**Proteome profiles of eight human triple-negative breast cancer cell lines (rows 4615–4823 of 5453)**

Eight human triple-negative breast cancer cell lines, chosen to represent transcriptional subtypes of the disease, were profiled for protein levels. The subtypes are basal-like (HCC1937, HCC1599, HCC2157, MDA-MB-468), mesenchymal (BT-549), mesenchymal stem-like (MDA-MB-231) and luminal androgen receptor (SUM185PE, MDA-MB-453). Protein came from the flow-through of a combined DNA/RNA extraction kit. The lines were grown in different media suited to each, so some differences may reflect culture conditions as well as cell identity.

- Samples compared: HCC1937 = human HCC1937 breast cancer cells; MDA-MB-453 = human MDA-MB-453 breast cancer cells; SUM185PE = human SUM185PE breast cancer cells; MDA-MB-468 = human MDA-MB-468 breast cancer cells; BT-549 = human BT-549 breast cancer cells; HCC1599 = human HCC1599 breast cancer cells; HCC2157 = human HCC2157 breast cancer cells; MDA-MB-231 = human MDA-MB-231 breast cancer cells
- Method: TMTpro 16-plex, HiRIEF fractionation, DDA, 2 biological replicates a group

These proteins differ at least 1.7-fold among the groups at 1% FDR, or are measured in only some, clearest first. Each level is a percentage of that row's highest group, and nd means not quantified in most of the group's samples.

gene	protein id	protein	HCC1937	MDA-MB-453	SUM185PE	MDA-MB-468	BT-549	HCC1599	HCC2157	MDA-MB-231
PHF19	ENSP00000397935.1	PHD finger protein 19	72	55	74	61	100	74	59	84
NOA1	Q8NC60	Nitric oxide-associated protein 1	83	80	57	72	66	99	100	70
DNAJC16	Q9Y2G8	DnaJ homolog subfamily C member 16	45	66	89	55	86	42	88	100
DCUN1D3	Q8IWE4	DCN1-like protein 3	99	69	90	53	100	55	51	72
LONP1	ENSP00000465585.1	lon peptidase 1, mitochondrial	52	55	87	56	71	60	100	74
GORASP2	Q9H8Y8	Golgi reassembly-stacking protein 2	100	77	91	72	45	47	53	63
BYSL	Q13895	Bystin	62	58	57	76	79	81	100	81
ARID1A	O14497	AT-rich interactive domain-containing protein 1A	51	100	75	57	83	82	66	63
DDX39A	O00148	ATP-dependent RNA helicase DDX39A	59	79	53	74	66	90	100	62
JOSD2	Q8TAC2	Josephin-2	100	63	56	55	94	41	60	63
CHST14	Q8NCH0	Carbohydrate sulfotransferase 14	99	100	57	88	67	60	63	76
SDF2L1	Q9HCN8	Stromal cell-derived factor 2-like protein 1	57	100	68	70	67	49	66	52
HOMER1	Q86YM7	Homer protein homolog 1	91	76	98	100	83	96	50	73
MRRF	Q96E11	Ribosome-recycling factor, mitochondrial	100	44	81	44	71	58	88	49
EIF4EBP2	Q13542	Eukaryotic translation initiation factor 4E-binding protein 2	49	95	100	43	61	47	58	46
CHEK1	O14757	Serine/threonine-protein kinase Chk1	61	85	50	100	81	80	88	89
CREBBP	Q92793	CREB-binding protein	44	100	48	53	55	79	60	52
ZNF16	P17020	Zinc finger protein 16	100	89	76	56	78	88	96	62
GIGYF2	Q6Y7W6	GRB10-interacting GYF protein 2	83	100	85	81	55	91	49	65
IPO8	O15397	Importin-8	51	60	41	45	100	47	50	58
THAP11	Q96EK4	THAP domain-containing protein 11	98	98	87	60	59	100	58	53
ASB6	ENSP00000416172.3	ankyrin repeat and SOCS box containing 6	71	57	56	59	100	89	90	78
RABEP2	Q9H5N1	Rab GTPase-binding effector protein 2	66	100	74	93	83	50	50	51
DDX42	Q86XP3	ATP-dependent RNA helicase DDX42	55	100	80	58	55	82	91	68
CLNS1A	ENSP00000434963.1	chloride nucleotide-sensitive channel 1A	84	44	48	45	76	100	45	65
PRKAB1	Q9Y478	5'-AMP-activated protein kinase subunit beta-1	82	74	93	67	68	87	52	100
ZCCHC17	ENSP00000482122.1	zinc finger CCHC-type containing 17	61	65	50	64	57	61	100	53
TRIM25	Q14258	E3 ubiquitin/ISG15 ligase TRIM25	49	52	47	63	68	76	83	100
ZNF687	Q8N1G0	Zinc finger protein 687	57	100	94	67	58	96	67	60
MGAT4B	Q9UQ53	Alpha-1,3-mannosyl-glycoprotein 4-beta-N-acetylglucosaminyltransferase B	75	66	80	80	100	53	96	73
ATXN7L3B	Q96GX2	Ataxin-7-like protein 3B	90	57	62	45	66	100	66	52
IGSF8	Q969P0	Immunoglobulin superfamily member 8	64	66	71	66	71	100	77	56
GGA1	Q9UJY5	ADP-ribosylation factor-binding protein GGA1	57	87	92	75	56	100	64	51
NOL9	Q5SY16	Polynucleotide 5'-hydroxyl-kinase NOL9	44	46	51	50	85	56	100	59
CENPC	Q03188	Centromere protein C	68	85	56	66	65	100	57	68
TIAM2	Q8IVF5	Rho guanine nucleotide exchange factor TIAM2	57	56	67	77	100	63	97	93
AAGAB	Q6PD74	Alpha- and gamma-adaptin-binding protein p34	100	92	56	70	55	66	50	50
POLD3	Q15054	DNA polymerase delta subunit 3	74	100	52	99	68	69	68	84
FAM83B	Q5T0W9	Protein FAM83B	91	59	80	100	67	96	65	46
ENTPD6	O75354	Ectonucleoside triphosphate diphosphohydrolase 6	46	62	100	55	96	57	90	60
RPP14	O95059	Ribonuclease P protein subunit p14	79	71	50	68	100	76	65	64
CEP97	Q8IW35	Centrosomal protein of 97 kDa	62	67	86	65	100	55	58	86
NKRF	ENSP00000508667.1	NFKB repressing factor	52	61	51	98	100	67	79	74
DPH7	Q9BTV6	Diphthine methyltransferase	51	100	53	65	72	50	65	61
AKAP7	Q9P0M2	A-kinase anchor protein 7 isoform gamma	72	57	59	82	53	100	99	84
FAM241B	Q96D05	Protein FAM241B	81	74	67	91	58	68	100	53
CCNB2	O95067	G2/mitotic-specific cyclin-B2	93	97	56	77	83	100	72	78
RELL1	Q8IUW5	RELT-like protein 1	66	51	100	57	71	53	47	64
COMMD3	Q9UBI1	COMM domain-containing protein 3	97	59	55	58	61	100	60	61
GDI2	P50395	Rab GDP dissociation inhibitor beta	52	60	91	61	63	58	100	68
RCL1	Q9Y2P8	RNA 3'-terminal phosphate cyclase-like protein	62	55	57	69	61	80	100	57
VPS9D1	ENSP00000454244.1	VPS9 domain containing 1	77	63	74	100	50	64	64	68
N4BP1	O75113	NEDD4-binding protein 1	100	96	100	79	56	67	65	63
CDK1	P06493	Cyclin-dependent kinase 1	65	83	52	77	82	98	100	88
TAF4B	Q92750	Transcription initiation factor TFIID subunit 4B	78	62	55	77	95	100	97	73
ARF5	P84085	ADP-ribosylation factor 5	54	71	100	69	51	57	66	58
SRP68	Q9UHB9	Signal recognition particle subunit SRP68	62	100	67	65	54	66	62	84
GGACT	Q9BVM4	Gamma-glutamylaminecyclotransferase	66	45	67	63	100	54	44	44
IARS2	Q9NSE4	Isoleucine--tRNA ligase, mitochondrial	75	82	59	65	50	78	100	67
SHPRH	Q149N8	E3 ubiquitin-protein ligase SHPRH	61	86	63	80	67	100	92	53
EYA3	Q99504	Protein phosphatase EYA3	70	90	60	73	80	100	77	53
CBX4	O00257	E3 SUMO-protein ligase CBX4	63	72	100	67	58	67	55	67
AHI1	ENSP00000505224.1	Abelson helper integration site 1	64	60	54	76	100	60	63	59
CTTNBP2NL	Q9P2B4	CTTNBP2 N-terminal-like protein	100	46	66	85	83	77	53	73
AFG2A	Q8NB90	ATPase family gene 2 protein homolog A	69	76	51	68	94	67	55	100
ZNF362	Q5T0B9	Zinc finger protein 362	83	76	76	100	55	45	59	57
KARS1	Q15046	Lysine--tRNA ligase	100	57	84	92	68	72	65	63
SLC1A5	Q15758	Neutral amino acid transporter B(0)	50	85	100	90	93	51	58	99
DGUOK	Q16854	Deoxyguanosine kinase, mitochondrial	65	60	62	49	55	99	67	100
ATF7	P17544	Cyclic AMP-dependent transcription factor ATF-7	100	75	74	70	100	65	49	59
CASP8	Q14790	Caspase-8	91	64	73	98	77	82	55	100
HMBS	P08397	Porphobilinogen deaminase	81	60	58	95	58	60	66	100
ZNF451	Q9Y4E5	E3 SUMO-protein ligase ZNF451	71	90	53	72	61	93	100	94
PDIA6	Q15084	Protein disulfide-isomerase A6	93	69	92	100	70	53	63	76
SIRT2	Q8IXJ6	NAD-dependent protein deacetylase sirtuin-2	59	78	71	57	61	100	65	60
MMTAG2	Q9BU76	Multiple myeloma tumor-associated protein 2	86	100	63	86	56	83	49	42
RAB21	Q9UL25	Ras-related protein Rab-21	65	72	100	55	90	62	69	83
NSMCE2	Q96MF7	E3 SUMO-protein ligase NSE2	100	60	56	62	71	87	48	53
LAMB2	P55268	Laminin subunit beta-2	87	66	100	46	87	70	55	54
NSMCE3	Q96MG7	Non-structural maintenance of chromosomes element 3 homolog	100	59	50	55	48	78	42	60
MIGA1	ENSP00000494964.1	mitoguardin 1	69	74	67	80	97	56	72	100
CHEK2	O96017	Serine/threonine-protein kinase Chk2	56	100	58	73	76	68	86	57
HK2	P52789	Hexokinase-2	53	61	91	69	95	72	100	64
NOL6	Q9H6R4	Nucleolar protein 6	45	53	49	52	59	70	100	62
CHP1	Q99653	Calcineurin B homologous protein 1	100	66	99	52	72	52	79	71
FOXK1	P85037	Forkhead box protein K1	80	55	62	65	78	100	65	78
NOP2	P46087	28S rRNA (cytosine(4447)-C(5))-methyltransferase	100	54	61	73	82	75	81	69
CYTH3	O43739	Cytohesin-3	100	55	80	88	57	100	68	89
ESCO1	Q5FWF5	N-acetyltransferase ESCO1	98	79	56	63	73	83	69	100
PJA2	O43164	E3 ubiquitin-protein ligase Praja-2	88	69	92	78	100	49	58	76
TTC7B	Q86TV6	Tetratricopeptide repeat protein 7B	56	55	96	54	100	57	72	75
DYNC2I2	Q96EX3	Cytoplasmic dynein 2 intermediate chain 2	45	97	52	52	85	66	100	75
LSS	P48449	Lanosterol synthase	43	61	76	68	59	59	100	56
ENSP00000450281.1	ENSP00000450281.1	novel protein	100	51	46	62	58	47	65	42
ENSP00000475031.1	ENSP00000475031.1	novel transcript	57	67	63	64	67	54	100	62
KIF13A	Q9H1H9	Kinesin-like protein KIF13A	63	76	58	81	100	54	56	96
METTL18	O95568	Histidine protein methyltransferase 1 homolog	75	73	53	69	81	100	72	59
EPHB4	P54760	Ephrin type-B receptor 4	51	59	100	48	68	66	75	48
NCOR2	ENSP00000400281.2	nuclear receptor corepressor 2	68	100	67	87	60	89	57	74
CSTB	P04080	Cystatin-B	88	45	66	68	100	50	47	55
PLXNA2	O75051	Plexin-A2	100	44	82	75	62	43	72	66
ACO2	Q99798	Aconitate hydratase, mitochondrial	61	96	75	54	58	72	100	58
MCEE	Q96PE7	Methylmalonyl-CoA epimerase, mitochondrial	91	58	64	54	42	54	100	43
MOSPD2	Q8NHP6	Motile sperm domain-containing protein 2	77	72	84	88	75	56	73	100
MKRN2	Q9H000	E3 ubiquitin-protein ligase makorin-2	78	57	91	77	82	69	89	100
DGKE	ENSP00000458493.1	diacylglycerol kinase epsilon	86	89	51	70	79	99	100	58
DNAJC2	Q99543	DnaJ homolog subfamily C member 2	86	44	79	77	61	100	49	50
TAMM41	Q96BW9	Phosphatidate cytidylyltransferase, mitochondrial	80	53	57	55	59	76	100	67
PTPN1	P18031	Tyrosine-protein phosphatase non-receptor type 1	61	60	63	52	59	48	76	100
FIP1L1	Q6UN15	Pre-mRNA 3'-end-processing factor FIP1	100	61	51	59	54	67	44	52
ADAT1	Q9BUB4	tRNA-specific adenosine deaminase 1	100	56	83	68	62	68	61	59
CSK	P41240	Tyrosine-protein kinase CSK	54	59	69	67	61	100	87	76
CLASP2	ENSP00000507498.1	cytoplasmic linker associated protein 2	54	71	78	69	79	100	54	97
FAAP100	Q0VG06	Fanconi anemia core complex-associated protein 100	61	77	56	60	66	74	100	70
TMED5	Q9Y3A6	Transmembrane emp24 domain-containing protein 5	96	71	100	65	63	53	83	71
TOP3A	Q13472	DNA topoisomerase 3-alpha	53	67	56	50	100	60	79	69
ELP6	Q0PNE2	Elongator complex protein 6	45	76	49	72	70	81	74	100
ARHGAP32	A7KAX9	Rho GTPase-activating protein 32	63	100	97	89	56	62	55	69
HAT1	O14929	Histone acetyltransferase type B catalytic subunit	55	100	53	79	70	59	62	62
FARSB	Q9NSD9	Phenylalanine--tRNA ligase beta subunit	66	97	71	67	58	100	76	73
MTCH2	Q9Y6C9	Mitochondrial carrier homolog 2	49	57	60	57	60	67	100	59
MCM9	Q9NXL9	DNA helicase MCM9	79	100	47	98	52	52	57	63
TCAIM	Q8N3R3	T-cell activation inhibitor, mitochondrial	62	69	99	68	100	56	83	75
SLC25A24	Q6NUK1	Mitochondrial adenyl nucleotide antiporter SLC25A24	85	51	78	71	75	61	73	100
SLC23A2	Q9UGH3	Solute carrier family 23 member 2	83	55	53	80	100	57	67	64
SAR1B	Q9Y6B6	Small COPII coat GTPase SAR1B	100	94	96	88	66	52	75	71
OLA1	Q9NTK5	Obg-like ATPase 1	100	86	76	85	50	59	63	75
ACBD5	Q5T8D3	Acyl-CoA-binding domain-containing protein 5	100	55	78	47	45	51	68	63
DFFA	O00273	DNA fragmentation factor subunit alpha	79	44	61	48	99	45	100	63
ABRAXAS1	ENSP00000426763.1	abraxas 1, BRCA1 A complex subunit	65	66	83	76	71	57	100	73
HYCC2	Q8IXS8	Hyccin 2	76	100	92	85	61	72	67	56
GATAD2A	Q86YP4	Transcriptional repressor p66-alpha	76	64	100	72	58	54	64	65
MTA3	Q9BTC8	Metastasis-associated protein MTA3	74	68	97	96	50	100	63	56
NUBPL	Q8TB37	Iron-sulfur cluster transfer protein NUBPL	100	65	72	52	51	47	53	58
PACSIN3	Q9UKS6	Protein kinase C and casein kinase substrate in neurons protein 3	78	53	57	79	53	100	57	48
SNX33	Q8WV41	Sorting nexin-33	97	55	79	79	63	100	71	90
AP5B1	Q2VPB7	AP-5 complex subunit beta-1	96	84	100	55	89	77	75	81
GOLGA2	ENSP00000478799.2	golgin A2	100	47	68	59	77	76	47	73
ABCB10	Q9NRK6	ATP-binding cassette sub-family B member 10, mitochondrial	43	46	48	51	54	60	100	53
DDX24	ENSP00000452145.1	DEAD-box helicase 24	61	74	61	50	83	60	100	79
LEMD2	Q8NC56	LEM domain-containing protein 2	95	81	100	88	75	68	56	99
ACCS	Q96QU6	1-aminocyclopropane-1-carboxylate synthase-like protein 1	88	71	59	100	58	72	53	52
WAPL	Q7Z5K2	Wings apart-like protein homolog	57	86	100	78	84	92	69	84
RFXAP	O00287	Regulatory factor X-associated protein	83	99	63	48	85	100	89	45
PHC3	Q8NDX5	Polyhomeotic-like protein 3	78	100	76	63	60	79	75	56
NCK1	P16333	SH2/SH3 adapter protein NCK1	98	67	57	81	92	100	75	80
RNF14	Q9UBS8	E3 ubiquitin-protein ligase RNF14	50	59	48	58	78	53	100	74
MCM5	P33992	DNA replication licensing factor MCM5	70	68	43	67	68	74	100	63
LRRC8D	Q7L1W4	Volume-regulated anion channel subunit LRRC8D	56	42	49	62	58	62	100	47
SPA17	Q15506	Sperm surface protein Sp17	87	47	53	50	77	63	66	100
MAN1B1	Q9UKM7	Endoplasmic reticulum mannosyl-oligosaccharide 1,2-alpha-mannosidase	75	100	67	53	78	58	73	63
RBM45	Q8IUH3	RNA-binding protein 45	72	100	69	83	58	75	63	59
BRIP1	Q9BX63	Fanconi anemia group J protein	56	98	52	70	59	79	88	100
NAGLU	P54802	Alpha-N-acetylglucosaminidase	69	78	100	55	44	93	59	69
MAN2A2	P49641	Alpha-mannosidase 2x	51	74	48	63	47	50	100	62
RMND5A	Q9H871	E3 ubiquitin-protein transferase RMND5A	100	92	83	88	60	66	57	57
EEF1A1	P68104	Elongation factor 1-alpha 1	57	66	55	91	78	72	87	100
NUBP1	P53384	Cytosolic Fe-S cluster assembly factor NUBP1	76	89	100	78	62	51	59	85
IRAK4	Q9NWZ3	Interleukin-1 receptor-associated kinase 4	76	68	100	61	97	64	57	88
DENND11	A4D1U4	DENN domain-containing protein 11	56	80	100	58	52	56	55	58
FKBP3	Q00688	Peptidyl-prolyl cis-trans isomerase FKBP3	93	89	100	60	68	50	48	67
DNAJA1	P31689	DnaJ homolog subfamily A member 1	100	84	52	72	95	69	86	62
ZNF576	Q9H609	Zinc finger protein 576	83	57	57	100	77	80	55	73
WDR47	O94967	WD repeat-containing protein 47	51	52	56	64	100	67	93	74
ZNF646	O15015	Zinc finger protein 646	100	65	62	62	63	83	56	61
HEXIM1	O94992	Protein HEXIM1	100	74	63	50	60	43	45	57
DPP9	Q86TI2	Dipeptidyl peptidase 9	48	57	65	49	62	44	51	100
FLYWCH1	Q4VC44	FLYWCH-type zinc finger-containing protein 1	48	67	61	56	68	100	67	59
CCT6B	Q92526	T-complex protein 1 subunit zeta-2	63	87	55	56	63	100	70	66
GOT2	P00505	Aspartate aminotransferase, mitochondrial	100	82	68	65	57	59	78	63
NSD2	O96028	Histone-lysine N-methyltransferase NSD2	49	76	100	67	77	85	81	87
TYW5	A2RUC4	tRNA wybutosine-synthesizing protein 5	84	100	96	82	57	80	68	74
ALG2	Q9H553	Alpha-1,3/1,6-mannosyltransferase ALG2	60	44	100	70	60	53	68	92
ACP1	P24666	Low molecular weight phosphotyrosine protein phosphatase	66	62	77	100	47	78	52	53
NT5DC2	Q9H857	5'-nucleotidase domain-containing protein 2	50	51	90	47	63	55	100	52
SNX1	Q13596	Sorting nexin-1	80	100	61	56	54	65	57	71
GRK2	P25098	Beta-adrenergic receptor kinase 1	63	96	100	87	57	89	80	67
ZC3H10	Q96K80	Zinc finger CCCH domain-containing protein 10	51	53	48	45	67	100	51	51
SLC35F2	Q8IXU6	Solute carrier family 35 member F2	55	58	58	100	52	62	78	87
VPS37C	ENSP00000446013.1	VPS37C subunit of ESCRT-I	83	86	98	100	55	67	43	79
LONP2	Q86WA8	Lon protease homolog 2, peroxisomal	68	81	85	85	57	59	100	59
DTWD2	Q8NBA8	tRNA-uridine aminocarboxypropyltransferase 2	44	84	64	100	75	45	79	63
MAIP1	Q8WWC4	m-AAA protease-interacting protein 1, mitochondrial	57	77	67	94	57	78	100	67
ERCC4	Q92889	DNA repair endonuclease XPF	68	100	67	47	77	93	78	68
EIF6	P56537	Eukaryotic translation initiation factor 6	52	60	54	61	70	63	68	100
STK38L	Q9Y2H1	Serine/threonine-protein kinase 38-like	66	83	100	55	60	56	80	55
TANC1	Q9C0D5	Protein TANC1	69	100	46	84	45	69	50	74
PEX3	P56589	Peroxisomal biogenesis factor 3	51	85	46	100	77	64	60	71
LRRC1	Q9BTT6	Leucine-rich repeat-containing protein 1	92	92	81	100	58	91	54	74
CRACR2B	Q8N4Y2	EF-hand calcium-binding domain-containing protein 4A	100	93	82	84	55	85	47	50
KIF3C	O14782	Kinesin-like protein KIF3C	75	57	81	100	83	72	94	69
KLHDC4	Q8TBB5	Kelch domain-containing protein 4	72	89	69	100	71	58	90	57
YTHDF1	Q9BYJ9	YTH domain-containing family protein 1	61	67	66	66	51	100	96	72
FAM20C	Q8IXL6	Extracellular serine/threonine protein kinase FAM20C	100	82	56	94	80	65	67	67
BICD1	ENSP00000379107.3	BICD cargo adaptor 1	86	56	59	88	100	58	52	77
LZTS3	O60299	Leucine zipper putative tumor suppressor 3	100	47	80	77	54	79	87	44
FAM53C	Q9NYF3	Protein FAM53C	72	55	51	64	100	56	58	56
RFC4	P35249	Replication factor C subunit 4	100	74	51	69	84	75	74	79
CSNK1D	P48730	Casein kinase I isoform delta	100	96	53	70	53	67	60	62
SCAMP2	O15127	Secretory carrier-associated membrane protein 2	71	46	97	59	51	100	52	80
ZNF669	Q96BR6	Zinc finger protein 669	51	71	83	74	88	100	84	68
BICRAL	Q6AI39	BRD4-interacting chromatin-remodeling complex-associated protein-like	71	100	77	67	56	92	67	61
MPP2	ENSP00000430540.1	membrane palmitoylated protein 2	91	59	64	58	52	80	100	56
TMED2	Q15363	Transmembrane emp24 domain-containing protein 2	53	73	100	49	55	46	85	74
LZTFL1	Q9NQ48	Leucine zipper transcription factor-like protein 1	76	49	100	90	90	53	49	86
WWP1	Q9H0M0	NEDD4-like E3 ubiquitin-protein ligase WWP1	53	63	88	51	100	57	81	55
EMC8	O43402	ER membrane protein complex subunit 8	100	55	60	64	70	55	61	54
HINT3	Q9NQE9	Adenosine 5'-monophosphoramidase HINT3	74	53	71	63	50	100	64	53
ZNF740	Q8NDX6	Zinc finger protein 740	73	95	100	53	65	97	73	57